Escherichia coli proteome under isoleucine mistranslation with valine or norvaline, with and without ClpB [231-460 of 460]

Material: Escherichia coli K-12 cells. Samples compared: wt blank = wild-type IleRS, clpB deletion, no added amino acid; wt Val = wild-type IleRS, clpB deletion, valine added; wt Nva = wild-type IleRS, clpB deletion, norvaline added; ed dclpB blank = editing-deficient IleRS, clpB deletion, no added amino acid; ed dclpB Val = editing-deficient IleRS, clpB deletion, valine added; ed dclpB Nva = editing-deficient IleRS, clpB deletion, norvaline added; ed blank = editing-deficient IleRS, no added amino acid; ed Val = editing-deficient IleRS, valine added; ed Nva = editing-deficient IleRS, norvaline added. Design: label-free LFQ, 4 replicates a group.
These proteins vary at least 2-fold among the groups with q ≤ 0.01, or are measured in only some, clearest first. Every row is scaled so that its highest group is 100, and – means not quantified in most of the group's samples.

| symbol | description | wt blank | wt Val | wt Nva | ed dclpB blank | ed dclpB Val | ed dclpB Nva | ed blank | ed Val | ed Nva |
| --- | --- | --- | --- | --- | --- | --- | --- | --- | --- | --- |
| hmp | Flavohemoprotein | 43 | 42 | 50 | 46 | 55 | 95 | 47 | 57 | 100 |
| deoA | Thymidine phosphorylase | 52 | 54 | 47 | 48 | 81 | 100 | 47 | 79 | 83 |
| birA | Bifunctional ligase/repressor BirA | 88 | 95 | 77 | 93 | 42 | – | 100 | 49 | 33 |
| malT | HTH-type transcriptional regulator MalT | 82 | 67 | 79 | 92 | 43 | 38 | 100 | 26 | 27 |
| yibF | Uncharacterized GST-like protein YibF | 92 | 100 | 81 | 94 | 45 | 42 | 94 | 54 | 53 |
| yajD | Putative HNH nuclease YajD | 100 | 98 | 98 | 100 | 54 | 41 | 91 | 61 | 56 |
| ybgS | Uncharacterized protein YbgS | 37 | 46 | 42 | 35 | 76 | 100 | 19 | 50 | 78 |
| glnK | Nitrogen regulatory protein GlnK | 37 | 56 | 100 | 18 | – | – | 21 | – | – |
| yeiE | Uncharacterized HTH-type transcriptional regulator YeiE | 85 | 85 | 73 | 85 | 38 | 38 | 100 | 40 | 40 |
| uraA | Uracil permease | 100 | 77 | 47 | 87 | 35 | 50 | 88 | 41 | 50 |
| astC | Succinylornithine transaminase | 98 | 100 | 86 | 96 | 58 | 53 | 94 | 58 | 41 |
| gsk | Guanosine-inosine kinase | 80 | 85 | 100 | 91 | 45 | 41 | 89 | 49 | 52 |
| aceB | Malate synthase A | 47 | 54 | 76 | 46 | 72 | 100 | 42 | 66 | 82 |
| nrdF | Ribonucleoside-diphosphate reductase 2 subunit beta | 100 | 80 | 53 | 60 | 43 | 28 | 75 | 50 | 29 |
| rpoS | RNA polymerase sigma factor RpoS | 39 | 40 | 33 | 44 | 100 | 92 | 46 | 98 | 94 |
| folE | GTP cyclohydrolase 1 | 59 | 62 | 100 | 52 | 42 | 68 | 55 | 39 | 70 |
| hisA | 1-(5-phosphoribosyl)-5-[(5-phosphoribosylamino)methylideneamino] imidazole-4-carboxamide isomerase | 44 | 46 | 78 | 47 | 52 | 100 | 50 | 53 | 86 |
| leuC | 3-isopropylmalate dehydratase large subunit | 90 | 100 | 53 | 97 | 77 | 47 | 100 | 83 | 45 |
| yjhU | Uncharacterized transcriptional regulator YjhU | 93 | 92 | 88 | 100 | 46 | 45 | 97 | 51 | 52 |
| gapA | Glyceraldehyde-3-phosphate dehydrogenase A | 54 | 47 | 57 | 56 | 89 | 100 | 58 | 90 | 100 |
| yhhA | Uncharacterized protein YhhA | 47 | 45 | 31 | 38 | 77 | 100 | 37 | 69 | 61 |
| ibpB | Small heat shock protein IbpB | – | – | – | 19 | 100 | 42 | – | 72 | 32 |
| yciN | Protein YciN | 38 | 41 | 48 | 39 | 80 | 100 | 37 | 66 | 92 |
| ybhF | Probable multidrug ABC transporter ATP-binding protein YbhF | 44 | 46 | 41 | 66 | 100 | 73 | 50 | 88 | 63 |
| argF | Ornithine carbamoyltransferase subunit F | 50 | 48 | 100 | 43 | 31 | 46 | 52 | 29 | 44 |
| amiC | N-acetylmuramoyl-L-alanine amidase AmiC | 58 | 68 | 100 | 60 | 36 | 56 | 57 | 41 | 63 |
| dcm | DNA-cytosine methyltransferase | 95 | 100 | 97 | 92 | 38 | 38 | 98 | 50 | 42 |
| nanM | N-acetylneuraminate epimerase | 53 | 60 | 36 | 51 | 100 | 82 | 57 | 95 | 82 |
| ugpC | sn-glycerol-3-phosphate import ATP-binding protein UgpC | 96 | 100 | 69 | 95 | 40 | 50 | 96 | 49 | 43 |
| tcyP | L-cystine transporter TcyP | 41 | 40 | 53 | 47 | 74 | 100 | 46 | 73 | 89 |
| ybiU | Uncharacterized protein YbiU | 97 | 87 | 56 | 97 | 84 | 47 | 100 | 91 | 49 |
| loiP | Metalloprotease LoiP | 50 | 56 | 48 | 55 | 95 | 100 | 55 | 83 | 83 |
| hisD | Histidinol dehydrogenase | 47 | 45 | 79 | 50 | 52 | 97 | 48 | 53 | 100 |
| dcuR | Transcriptional regulatory protein DcuR | 98 | 100 | 79 | 76 | – | – | 91 | 34 | – |
| guaB | Inosine-5'-monophosphate dehydrogenase | 100 | 87 | 95 | 88 | 54 | 69 | 80 | 50 | 71 |
| rfbB | dTDP-glucose 4,6-dehydratase 1 | 93 | 82 | 98 | 100 | 54 | 49 | 91 | 53 | 57 |
| dgcJ | Probable diguanylate cyclase DgcJ | 47 | 55 | 57 | 45 | 88 | 100 | 37 | 82 | 80 |
| fhuC | Iron(3+)-hydroxamate import ATP-binding protein FhuC | 97 | 100 | 81 | 78 | 36 | 40 | 82 | 37 | 45 |
| hexR | HTH-type transcriptional regulator HexR | 90 | 77 | 100 | 89 | 44 | 50 | 98 | 43 | 63 |
| clpS | ATP-dependent Clp protease adapter protein ClpS | 39 | 44 | 53 | 45 | 100 | 76 | 37 | 82 | 80 |
| pspA | Phage shock protein A | 42 | 44 | 53 | 73 | 100 | 94 | 52 | 86 | 75 |
| carB | Carbamoyl phosphate synthase large chain | 97 | 100 | 95 | 88 | 54 | 48 | 90 | 59 | 62 |
| speE | Polyamine aminopropyltransferase | 42 | 44 | 49 | 50 | 80 | 100 | 44 | 73 | 80 |
| kch | Voltage-gated potassium channel Kch | 100 | 99 | 87 | 82 | 54 | 42 | 78 | 53 | 48 |
| manZ | PTS system mannose-specific EIID component | 83 | 71 | 46 | 90 | 92 | 100 | 86 | 89 | 91 |
| otsA | Trehalose-6-phosphate synthase | 59 | 66 | 54 | 50 | 91 | 96 | 53 | 100 | 75 |
| stpA | DNA-binding protein StpA | 100 | 59 | 37 | 98 | 86 | 35 | 90 | 73 | 45 |
| maeA | NAD-dependent malic enzyme | 88 | 85 | 100 | 89 | 77 | 47 | 88 | 80 | 53 |
| exoX | Exodeoxyribonuclease 10 | 87 | 84 | 100 | 90 | 44 | 40 | 95 | 39 | 47 |
| rpiR | HTH-type transcriptional regulator RpiR | 90 | 85 | 91 | 94 | 39 | 62 | 100 | 52 | 64 |
| trmD | tRNA (guanine-N(1)-)-methyltransferase | 97 | 99 | 88 | 100 | 58 | 45 | 89 | 67 | 53 |
| yhiI | Uncharacterized protein YhiI | 78 | 77 | 100 | 93 | 63 | 48 | 86 | 60 | 56 |
| csgD | CsgBAC operon transcriptional regulatory protein | 90 | 93 | 37 | 59 | – | 100 | 80 | 27 | 58 |
| bcsE | Cyclic di-GMP binding protein BcsE | 90 | 85 | 81 | 100 | – | – | 95 | 36 | – |
| rbsD | D-ribose pyranase | 44 | 40 | 42 | 29 | 46 | 85 | 33 | 54 | 100 |
| tgt | Queuine tRNA-ribosyltransferase | 45 | 48 | 76 | 43 | 38 | 100 | 57 | 41 | 81 |
| trhO | tRNA uridine(34) hydroxylase | 100 | 77 | 62 | 92 | 49 | 38 | 92 | 57 | 44 |
| cobT | Nicotinate-nucleotide--dimethylbenzimidazole phosphoribosyltransferase | 96 | 77 | 93 | 100 | 51 | 61 | 89 | 41 | 40 |
| cusA | Cation efflux system protein CusA | 79 | 90 | 100 | 76 | 23 | 12 | 77 | 23 | 18 |
| gntT | High-affinity gluconate transporter | 35 | 33 | 31 | 28 | 74 | 96 | – | 100 | 82 |
| yjjV | Uncharacterized metal-dependent hydrolase YjjV | 81 | 100 | 65 | 51 | 42 | 41 | 62 | 39 | 39 |
| uvrY | Response regulator UvrY | 84 | 79 | 100 | 89 | 48 | 60 | 90 | 52 | 67 |
| rsmJ | Ribosomal RNA small subunit methyltransferase J | 51 | 55 | 46 | 52 | 100 | 77 | 57 | 83 | 66 |
| yqjK | Uncharacterized protein YqjK | 47 | 46 | 38 | 41 | 75 | 54 | 41 | 100 | 52 |
| flu | Antigen 43 | 78 | 69 | 94 | 95 | 84 | 100 | 37 | 35 | 40 |
| hcxB | Hydroxycarboxylate dehydrogenase B | 39 | 45 | 100 | 40 | 33 | 47 | 42 | 31 | 50 |
| fepB | Ferric enterobactin-binding periplasmic protein FepB | 100 | 86 | 74 | 69 | 50 | 48 | 74 | 48 | 44 |
| tag | DNA-3-methyladenine glycosylase 1 | 100 | 88 | 63 | 88 | 53 | 38 | 83 | 39 | 34 |
| glmS | Glutamine--fructose-6-phosphate aminotransferase [isomerizing] | 94 | 89 | 100 | 94 | 55 | 65 | 88 | 50 | 63 |
| proV | Glycine betaine/proline betaine transport system ATP-binding protein ProV | 59 | 51 | 62 | 76 | 75 | 30 | 68 | 100 | 43 |
| glpD | Aerobic glycerol-3-phosphate dehydrogenase | 61 | 64 | 47 | 48 | 75 | 100 | 60 | 89 | 93 |
| clsB | Cardiolipin synthase B | 93 | 100 | 58 | 73 | 46 | 42 | 77 | 47 | 37 |
| treB | PTS system trehalose-specific EIIBC component | 23 | – | – | – | 100 | 34 | 29 | 91 | 30 |
| yncE | Uncharacterized protein YncE | 98 | 86 | 100 | 71 | 44 | 50 | 74 | 41 | 45 |
| fadD | Long-chain-fatty-acid--CoA ligase | 47 | 50 | 51 | 49 | 100 | 80 | 53 | 93 | 75 |
| exbD | Biopolymer transport protein ExbD | 100 | 91 | 70 | 83 | 57 | 55 | 83 | 57 | 47 |
| yciH | Uncharacterized protein YciH | 100 | 90 | 91 | 95 | 52 | 61 | 89 | 43 | 60 |
| trkA | Trk system potassium uptake protein TrkA | 95 | 96 | 78 | 87 | 51 | 55 | 100 | 58 | 49 |
| ybhB | UPF0098 protein YbhB | 53 | 54 | 49 | 49 | 69 | 100 | 49 | 75 | 87 |
| ompC | Outer membrane porin C | 45 | 49 | 64 | 53 | 74 | 96 | 48 | 72 | 100 |
| manX | PTS system mannose-specific EIIAB component | 67 | 60 | 49 | 74 | 95 | 87 | 76 | 100 | 91 |
| cueR | HTH-type transcriptional regulator CueR | 73 | 83 | 100 | 74 | 37 | 70 | 73 | 53 | 77 |
| ihfA | Integration host factor subunit alpha | 49 | 49 | 51 | 55 | 90 | 97 | 43 | 88 | 100 |
| gcvT | Aminomethyltransferase | 41 | 52 | 91 | 38 | 83 | 98 | 39 | 78 | 100 |
| leuB | 3-isopropylmalate dehydrogenase | 56 | 62 | 34 | 65 | 100 | 81 | 57 | 94 | 58 |
| glnL | Sensory histidine kinase/phosphatase NtrB | 84 | 87 | 100 | 74 | 47 | 55 | 78 | 61 | 73 |
| ampD | 1,6-anhydro-N-acetylmuramyl-L-alanine amidase AmpD | 90 | 97 | 99 | 94 | 50 | 48 | 100 | 51 | 60 |
| ddlA | D-alanine--D-alanine ligase A | 50 | 63 | 100 | 53 | 63 | 63 | 47 | 58 | 73 |
| sbp | Sulfate-binding protein | 52 | 51 | 63 | 45 | 100 | 79 | 43 | 93 | 91 |
| kefC | Glutathione-regulated potassium-efflux system protein KefC | 94 | 100 | 78 | 95 | 46 | 48 | 91 | 54 | 41 |
| hisH | Imidazole glycerol phosphate synthase subunit HisH | 44 | 43 | 70 | 45 | 54 | 100 | 46 | 47 | 88 |
| ycgB | Uncharacterized protein YcgB | 100 | 94 | 59 | 95 | 51 | 47 | 97 | 51 | 39 |
| wecC | UDP-N-acetyl-D-mannosamine dehydrogenase | 88 | 78 | 75 | 100 | 53 | 43 | 89 | 45 | 50 |
| fkpB | FKBP-type 16 kDa peptidyl-prolyl cis-trans isomerase | 50 | 46 | 53 | 85 | 100 | 99 | 98 | 95 | 100 |
| malY | Protein MalY | 80 | 77 | 100 | 91 | 50 | 49 | 85 | 54 | 51 |
| iclR | Transcriptional repressor IclR | 74 | 86 | 57 | 68 | 38 | 39 | 100 | 43 | 41 |
| tonB | Protein TonB | 100 | 78 | 78 | 84 | 57 | 53 | 90 | 51 | 47 |
| wbbI | Beta-1,6-galactofuranosyltransferase WbbI | 81 | 85 | 100 | 90 | 49 | 50 | 95 | 52 | 53 |
| speD | S-adenosylmethionine decarboxylase proenzyme | 45 | 43 | 51 | 44 | 65 | 100 | 49 | 45 | 76 |
| ydhS | Uncharacterized protein YdhS | 97 | 100 | 71 | 76 | 58 | 50 | 90 | 65 | 50 |
| ubiT | Ubiquinone biosynthesis accessory factor UbiT | 64 | 49 | 100 | 85 | 48 | 40 | 83 | 55 | 44 |
| otsB | Trehalose-6-phosphate phosphatase | 61 | 68 | 54 | 54 | 88 | 49 | 56 | 100 | 52 |
| ggaR | HTH-type transcriptional regulator GgaR | 93 | 81 | 84 | 94 | 55 | 44 | 100 | 60 | 50 |
| yfaY | NMN amidohydrolase-like protein YfaY | 48 | 56 | 63 | 52 | 65 | 96 | 49 | 64 | 100 |
| grxB | Glutaredoxin 2 | 55 | 55 | 54 | 47 | 84 | 100 | 52 | 78 | 82 |
| adhP | Alcohol dehydrogenase, propanol-preferring | 100 | 100 | 86 | 84 | 44 | 50 | 90 | 50 | 45 |
| fecA | Fe(3+) dicitrate transport protein FecA | 100 | 92 | 51 | 62 | 35 | 36 | 79 | 38 | 37 |
| yhdP | Intermembrane phospholipid transporter YhdP | 93 | 97 | 89 | 100 | 54 | 48 | 99 | 64 | 51 |
| yoaC | Uncharacterized protein YoaC | 84 | 97 | 83 | 100 | 37 | 52 | 71 | 36 | 55 |
| ygdI | Uncharacterized lipoprotein YgdI | 50 | 55 | 35 | 45 | 86 | 77 | 44 | 100 | 88 |
| lapA | Lipopolysaccharide assembly protein A | 47 | 39 | 50 | 44 | 87 | 100 | 40 | 47 | 75 |
| hisI | Histidine biosynthesis bifunctional protein HisIE | 44 | 44 | 80 | 47 | 64 | 91 | 43 | 62 | 100 |
| yliI | Aldose sugar dehydrogenase YliI | 93 | 99 | 63 | 83 | 57 | 40 | 100 | 58 | – |
| ilvG | Putative acetolactate synthase isozyme 2 large subunit | 35 | – | 46 | – | 54 | 100 | 43 | 51 | 89 |
| frlR | Probable fructoselysine utilization operon transcriptional repressor | 96 | 85 | 82 | 79 | – | – | 100 | 42 | 34 |
| artQ | Arginine ABC transporter permease protein ArtQ | 37 | 50 | 64 | 40 | 60 | 100 | 43 | 62 | 82 |
| ivy | Inhibitor of vertebrate lysozyme | 55 | 61 | 62 | 42 | 90 | 59 | 55 | 100 | 58 |
| cpxP | Periplasmic protein CpxP | 52 | 57 | 52 | 49 | 89 | 93 | 49 | 100 | 98 |
| yegP | UPF0339 protein YegP | 44 | 48 | 48 | 34 | 72 | 100 | 36 | 66 | 83 |
| waaS | Lipopolysaccharide core biosynthesis protein WaaS | 87 | 85 | 76 | 87 | 50 | 46 | 100 | 54 | 50 |
| raiA | Ribosome-associated inhibitor A | 40 | 36 | 46 | 57 | 98 | 95 | 44 | 89 | 100 |
| bcsG | Cellulose biosynthesis protein BcsG | 100 | 96 | 69 | 97 | 54 | 51 | 99 | 51 | 43 |
| yaiA | Uncharacterized protein YaiA | 55 | 63 | 50 | 41 | 92 | 100 | 45 | 82 | 82 |
| narP | Nitrate/nitrite response regulator protein NarP | 87 | 91 | 88 | 91 | 50 | 71 | 100 | 62 | 71 |
| yebF | Protein YebF | 53 | 58 | 59 | 48 | 87 | 66 | 50 | 100 | 76 |
| zapB | Cell division protein ZapB | 55 | 49 | 70 | 53 | 95 | 98 | 46 | 80 | 100 |
| patA | Putrescine aminotransferase | 49 | 56 | 49 | 59 | 99 | 73 | 59 | 100 | 59 |
| surE | 5'/3'-nucleotidase SurE | 88 | 88 | 84 | 96 | 49 | 51 | 100 | 50 | 53 |
| manY | PTS system mannose-specific EIIC component | 84 | 76 | 49 | 95 | 88 | 100 | 94 | 93 | 92 |
| ucpA | Oxidoreductase UcpA | 81 | 74 | 91 | 100 | 54 | 44 | 92 | 70 | 40 |
| yacC | Uncharacterized protein YacC | 99 | 92 | 100 | 95 | 43 | 48 | 89 | 56 | 57 |
| mqo | Malate:quinone oxidoreductase | 57 | 48 | 65 | 100 | 89 | 76 | 76 | 73 | 86 |
| hemD | Uroporphyrinogen-III synthase | 99 | 89 | 78 | 100 | 67 | – | 85 | 70 | 44 |
| recJ | Single-stranded-DNA-specific exonuclease RecJ | 91 | 84 | 86 | 98 | 50 | 51 | 100 | 67 | 57 |
| ynfD | Uncharacterized protein YnfD | 43 | 38 | 31 | 40 | 100 | 40 | 44 | 62 | 59 |
| glnA | Glutamine synthetase | 66 | 69 | 100 | 62 | 51 | 63 | 70 | 50 | 68 |
| artM | Arginine ABC transporter permease protein ArtM | 39 | 56 | 72 | 38 | 45 | 100 | 40 | 55 | 90 |
| ihfB | Integration host factor subunit beta | 52 | 63 | 57 | 48 | 92 | 100 | 54 | 84 | 98 |
| sufA | Iron-sulfur cluster assembly protein SufA | 100 | 41 | – | – | 17 | 22 | 37 | 37 | 30 |
| sucB | Dihydrolipoyllysine-residue succinyltransferase component of 2-oxoglutarate dehydrogenase complex | 81 | 70 | 80 | 100 | 63 | 50 | 86 | 67 | 60 |
| speB | Agmatinase | 45 | 55 | 40 | 51 | 100 | 89 | 54 | 92 | 81 |
| yccF | Inner membrane protein YccF | 49 | 54 | 57 | 49 | 72 | 100 | 41 | 70 | 79 |
| gcvP | Glycine dehydrogenase (decarboxylating) | 51 | 68 | 93 | 47 | 53 | 100 | 54 | 50 | 94 |
| feoB | Fe(2+) transporter FeoB | 99 | 65 | 72 | 100 | 48 | 41 | 99 | 48 | 41 |
| pepE | Peptidase E | 92 | 78 | 81 | 96 | 56 | 50 | 100 | 67 | 52 |
| yeaH | UPF0229 protein YeaH | 69 | 100 | 38 | 62 | – | – | 83 | – | – |
| miaB | tRNA-2-methylthio-N(6)-dimethylallyladenosine synthase | 80 | 88 | 92 | 100 | 84 | 50 | 91 | 90 | 64 |
| ftsB | Cell division protein FtsB | 48 | 58 | 80 | 57 | 63 | 100 | 34 | 54 | 88 |
| ybeL | Uncharacterized protein YbeL | 69 | 76 | 44 | 64 | 79 | 100 | 63 | 81 | 82 |
| ldcC | Constitutive lysine decarboxylase | 100 | 100 | 80 | 90 | 68 | 49 | 95 | 61 | 53 |
| sodB | Superoxide dismutase [Fe] | 45 | 49 | 67 | 69 | 88 | 86 | 56 | 82 | 100 |
| ompX | Outer membrane protein X | 53 | 47 | 52 | 63 | 100 | 82 | 45 | 97 | 92 |
| pspB | Phage shock protein B | 49 | 44 | 45 | 62 | 100 | 80 | 54 | 85 | 77 |
| hdeA | Acid stress chaperone HdeA | 85 | 100 | 82 | 51 | 13 | – | 86 | – | – |
| sra | Stationary-phase-induced ribosome-associated protein | 51 | 41 | 49 | 45 | 82 | 100 | 33 | 76 | 95 |
| sad | Succinate semialdehyde dehydrogenase [NAD(P)+] Sad | 57 | 55 | 100 | 56 | 51 | 68 | 55 | 48 | 66 |
| uidR | HTH-type transcriptional regulator UidR | 100 | 84 | 100 | 94 | – | 47 | 81 | 44 | 48 |
| yeiP | Elongation factor P-like protein | 92 | 90 | 82 | 100 | 73 | 43 | 94 | 77 | 63 |
| yodD | Uncharacterized protein YodD | 43 | 38 | 35 | 29 | 61 | 100 | 35 | 59 | 61 |
| mdtK | Multidrug resistance protein MdtK | – | – | 34 | – | 53 | 100 | – | 39 | 56 |
| uxuA | Mannonate dehydratase | 51 | 50 | 44 | 78 | 95 | 100 | 69 | 72 | 79 |
| rbn | Ribonuclease BN | 100 | 95 | 77 | 96 | 65 | 49 | 97 | 68 | 65 |
| moaB | Molybdenum cofactor biosynthesis protein B | 50 | 51 | 63 | 55 | 84 | 100 | 46 | 62 | 85 |
| apaG | Protein ApaG | – | – | – | 100 | – | 30 | 97 | – | – |
| osmY | Osmotically-inducible protein Y | 49 | 59 | 64 | 48 | 83 | 100 | 45 | 78 | 85 |
| idi | Isopentenyl-diphosphate Delta-isomerase | 52 | 57 | 37 | 61 | 96 | 100 | 41 | 81 | 75 |
| yggU | UPF0235 protein YggU | 96 | 79 | 82 | 100 | – | – | 91 | – | 42 |
| rpsJ | Small ribosomal subunit protein uS10 | 100 | 35 | 22 | 84 | – | – | 74 | – | 35 |
| dusB | tRNA-dihydrouridine synthase B | 83 | 72 | 78 | 100 | 31 | 64 | 93 | 53 | 62 |
| bioD2 | ATP-dependent dethiobiotin synthetase BioD 2 | 81 | 67 | 71 | 94 | 40 | 36 | 100 | 40 | 35 |
| rplQ | Large ribosomal subunit protein bL17 | 85 | 79 | 17 | 95 | 86 | 84 | 86 | 100 | 93 |
| uspG | Universal stress protein UP12 | 42 | 36 | 44 | 38 | 57 | 100 | 56 | 45 | 72 |
| sufE | Cysteine desulfuration protein SufE | 100 | 91 | 75 | 70 | 48 | 61 | 82 | 45 | 44 |
| rpsO | Small ribosomal subunit protein uS15 | 43 | 53 | 52 | 59 | 77 | 77 | 45 | 84 | 100 |
| cusB | Cation efflux system protein CusB | 72 | 83 | 100 | 72 | 35 | 27 | 74 | 37 | 31 |
| cusC | Cation efflux system protein CusC | 75 | 85 | 100 | 70 | 37 | 27 | 76 | 40 | 33 |
| yhjD | Inner membrane protein YhjD | 58 | 62 | 44 | 64 | 87 | 65 | 63 | 100 | 58 |
| ydbH | Probable phospholipid transport protein YdbH | 79 | 78 | 100 | 77 | 52 | 85 | 82 | 47 | 78 |
| yqjC | Protein YqjC | 63 | 50 | 56 | 55 | 92 | 98 | 46 | 100 | 79 |
| malK | Maltose/maltodextrin import ATP-binding protein MalK | 75 | 58 | 44 | 96 | – | 39 | 100 | – | 55 |
| cspA | Cold shock protein CspA | 96 | 100 | 99 | 82 | 74 | 43 | 82 | 70 | 63 |
| yrfG | GMP/IMP nucleotidase YrfG | 37 | 30 | 36 | 39 | 24 | 100 | 36 | 33 | 47 |
| yebG | Uncharacterized protein YebG | 50 | 39 | 45 | 52 | 100 | 57 | 43 | 78 | 57 |
| ychN | Protein YchN | 49 | 48 | 75 | 54 | 72 | 75 | 54 | 80 | 100 |
| yegS | Lipid kinase YegS | 97 | 100 | 80 | 70 | 45 | 47 | 88 | 52 | 45 |
| digH | Glycosyl hydrolase DigH | 97 | 100 | 95 | 85 | 68 | 41 | 80 | 60 | 51 |
| ydfZ | Putative selenoprotein YdfZ | 41 | 44 | 53 | 69 | 100 | 72 | 49 | 81 | 63 |
| leuA | 2-isopropylmalate synthase | 73 | 75 | 50 | 67 | 100 | 77 | 80 | 91 | 60 |
| iscA | Iron-binding protein IscA | 59 | 45 | 57 | 63 | 81 | 64 | 54 | 100 | 78 |
| pspC | Phage shock protein C | 58 | 51 | 48 | 66 | 100 | 82 | 54 | 76 | 74 |
| nudL | Uncharacterized Nudix hydrolase NudL | 89 | 100 | 93 | 72 | 62 | 50 | 78 | 63 | 56 |
| dgt | Deoxyguanosinetriphosphate triphosphohydrolase | 97 | 97 | 100 | 98 | 51 | 64 | 91 | 49 | 67 |
| leuD | 3-isopropylmalate dehydratase small subunit | 77 | 100 | 59 | 94 | 83 | 61 | 95 | 74 | 44 |
| aroL | Shikimate kinase 2 | 98 | 86 | 92 | 98 | 66 | 81 | 100 | 60 | 50 |
| yfcE | Phosphodiesterase YfcE | 52 | 55 | 71 | 56 | 86 | 100 | 47 | 72 | 91 |
| ydcH | Uncharacterized protein YdcH | 54 | 38 | 43 | 44 | 45 | 82 | 49 | 83 | 100 |
| rspR | HTH-type transcriptional repressor RspR | 69 | 75 | 100 | 60 | – | 54 | 72 | 42 | 53 |
| dgcI | Probable diguanylate cyclase DgcI | 59 | 65 | 100 | 65 | 55 | 52 | 57 | 48 | 55 |
| recD | RecBCD enzyme subunit RecD | 98 | 81 | 73 | 75 | 69 | 49 | 100 | 71 | 58 |
| artP | Arginine transport ATP-binding protein ArtP | – | 40 | 70 | – | 37 | 100 | 33 | 34 | 81 |
| queE | 7-carboxy-7-deazaguanine synthase | 82 | 100 | 88 | 85 | 57 | 47 | 90 | 72 | 70 |
| dedA | Protein DedA | – | 45 | 45 | 46 | 64 | 100 | – | 67 | 73 |
| ylaC | Inner membrane protein YlaC | 82 | 73 | 100 | 76 | – | 44 | 85 | – | 45 |
| mntH | Divalent metal cation transporter MntH | 100 | 74 | 82 | 69 | 69 | 44 | 67 | 59 | 58 |
| nudK | GDP-mannose pyrophosphatase | 66 | 100 | 85 | 70 | 46 | 46 | 75 | 52 | 53 |
| argI | Ornithine carbamoyltransferase subunit I | 69 | 64 | 100 | 63 | 50 | 64 | 64 | 59 | 68 |
| fecR | Ferric citrate uptake sigma factor regulator FecR | 100 | 72 | 45 | 58 | – | – | 60 | – | – |
| ydcY | Uncharacterized protein YdcY | 53 | – | 49 | 41 | 100 | – | 44 | 100 | 72 |
| ybdR | Uncharacterized zinc-type alcohol dehydrogenase-like protein YbdR | 64 | 61 | 47 | 58 | 96 | 40 | 42 | 100 | 39 |
| ynfB | UPF0482 protein YnfB | 50 | 44 | 60 | 66 | 96 | 98 | 52 | 91 | 100 |
| appC | Cytochrome bd-II ubiquinol oxidase subunit 1 | 58 | 100 | 45 | – | – | – | 58 | – | – |
| holE | DNA polymerase III subunit theta | 85 | 76 | 88 | 85 | 80 | 50 | 81 | 100 | 73 |
| moaE | Molybdopterin synthase catalytic subunit | 50 | 46 | 49 | 49 | 75 | 100 | 48 | 56 | 76 |
| yaeP | UPF0253 protein YaeP | 62 | 56 | 45 | 59 | 91 | 76 | 62 | 100 | 68 |
| msrB | Peptide methionine sulfoxide reductase MsrB | 49 | 50 | 66 | 61 | 85 | 86 | 47 | 84 | 100 |
| cysW | Sulfate transport system permease protein CysW | 43 | 51 | – | 53 | 99 | 58 | 55 | 100 | – |
| recB | RecBCD enzyme subunit RecB | – | 43 | 37 | – | – | – | – | 100 | – |
| ybgC | Acyl-CoA thioester hydrolase YbgC | 78 | 67 | 80 | 60 | 54 | 44 | 67 | 100 | 52 |
| tatD | 3'-5' ssDNA/RNA exonuclease TatD | 100 | 86 | 68 | 99 | 48 | – | 100 | – | 70 |
| grcA | Autonomous glycyl radical cofactor | 92 | 42 | 97 | 100 | 56 | 46 | 82 | 44 | 47 |
| bhsA | Multiple stress resistance protein BhsA | 70 | 49 | 90 | 82 | 66 | 100 | 65 | 48 | 87 |
| secB | Protein-export protein SecB | 55 | 47 | 66 | 40 | 86 | 75 | 46 | 100 | 85 |
| nirB | Nitrite reductase (NADH) large subunit | 64 | – | 46 | 57 | – | – | 100 | – | – |
| amtB | Ammonium transporter AmtB | 44 | 44 | 100 | – | – | – | – | – | – |
| cusR | Transcriptional regulatory protein CusR | 100 | 68 | 90 | 61 | – | – | 89 | 60 | 47 |
| cspB | Cold shock-like protein CspB | 88 | 94 | 82 | 100 | 49 | – | 69 | 56 | – |
| focA | Formate channel FocA | 75 | 100 | 47 | 69 | 91 | 70 | 70 | 85 | 58 |
| htpX | Protease HtpX | 56 | 54 | 69 | 63 | 100 | 59 | 49 | 74 | 71 |
| gadE | Transcriptional regulator GadE | 81 | 100 | 89 | 61 | – | – | 66 | – | – |
| trxA | Thioredoxin 1 | – | – | – | – | 80 | 74 | – | 100 | 95 |